Whole-cell proteome of human HEK293 Flp-In T-REx cells expressing proteasome-tagged PSMA4-miniTurbo, with and without MG132, beside a miniTurbo-only line

PSMA4 is an alpha subunit of the 20S proteasome core. Here it was fused to miniTurbo, a fast promiscuous biotin ligase, and expressed from a tetracycline-inducible locus in HEK293 Flp-In T-REx cells so that proteasomes biotinylate proteins near them. Total cell proteomes were compared between the PSMA4-miniTurbo line left untreated, the same line given the proteasome inhibitor MG132 for 4 hours, and a line expressing miniTurbo alone. Blocking the proteasome should let rapidly degraded proteins build up.

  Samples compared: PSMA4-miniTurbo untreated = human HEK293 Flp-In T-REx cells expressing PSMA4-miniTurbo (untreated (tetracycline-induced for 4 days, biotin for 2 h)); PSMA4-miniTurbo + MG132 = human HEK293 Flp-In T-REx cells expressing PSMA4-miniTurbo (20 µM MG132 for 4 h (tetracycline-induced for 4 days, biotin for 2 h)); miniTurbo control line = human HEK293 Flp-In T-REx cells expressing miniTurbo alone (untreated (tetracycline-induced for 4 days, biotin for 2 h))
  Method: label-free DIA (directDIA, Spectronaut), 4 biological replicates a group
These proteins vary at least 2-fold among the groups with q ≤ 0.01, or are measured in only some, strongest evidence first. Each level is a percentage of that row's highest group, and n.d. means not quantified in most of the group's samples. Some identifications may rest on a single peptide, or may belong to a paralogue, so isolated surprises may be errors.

Gene	Protein id	Protein	PSMA4-miniTurbo untreated	PSMA4-miniTurbo + MG132	miniTurbo control line
MIDN	Q504T8	Midnolin	11	100	10
IER5	Q5VY09	Immediate early response gene 5 protein	8	100	10
PPDPF	Q9H3Y8	Pancreatic progenitor cell differentiation and proliferation factor	16	100	18
MARCHF7	Q9H992	E3 ubiquitin-protein ligase MARCHF7	21	100	16
JUN	P05412	Transcription factor Jun	28	100	30
MYC	P01106	Myc proto-oncogene protein	26	100	21
TMBIM6	P55061	Bax inhibitor 1	33	100	39
CDKN1A	P38936	Cyclin-dependent kinase inhibitor 1	27	100	23
CTSZ	Q9UBR2	Cathepsin Z	100	59	18
PTOV1	Q86YD1	Prostate tumor-overexpressed gene 1 protein	37	100	29
TRPC4AP	Q8TEL6	Short transient receptor potential channel 4-associated protein	45	100	41
KLHL15	Q96M94	Kelch-like protein 15	49	100	45
CDT1	Q9H211	DNA replication factor Cdt1	33	100	49
MDK	P21741	Midkine	100	38	80
LGALS3BP	Q08380	Galectin-3-binding protein	96	49	100
GK	P32189	Glycerol kinase	100	90	47
CDC6	Q99741	Cell division control protein 6 homolog	55	100	45
CHCHD2	Q9Y6H1	Coiled-coil-helix-coiled-coil-helix domain-containing protein 2	88	49	100

The proteins that peak after MG132 include well-known short-lived proteasome substrates: MYC, JUN, the CDK inhibitor p21 (CDKN1A), the replication-licensing factors CDT1 and CDC6, and the immediate-early protein IER5. They also include midnolin, a proteasome-associated factor that targets immediate-early proteins for degradation. Even so, most rise only two- to fourfold in the whole-cell proteome over a 4-hour block. The two untreated lines are separate stable lines, so differences between them, such as higher cathepsin Z and glycerol kinase in the PSMA4-miniTurbo line, may reflect clonal variation rather than the tagged proteasome.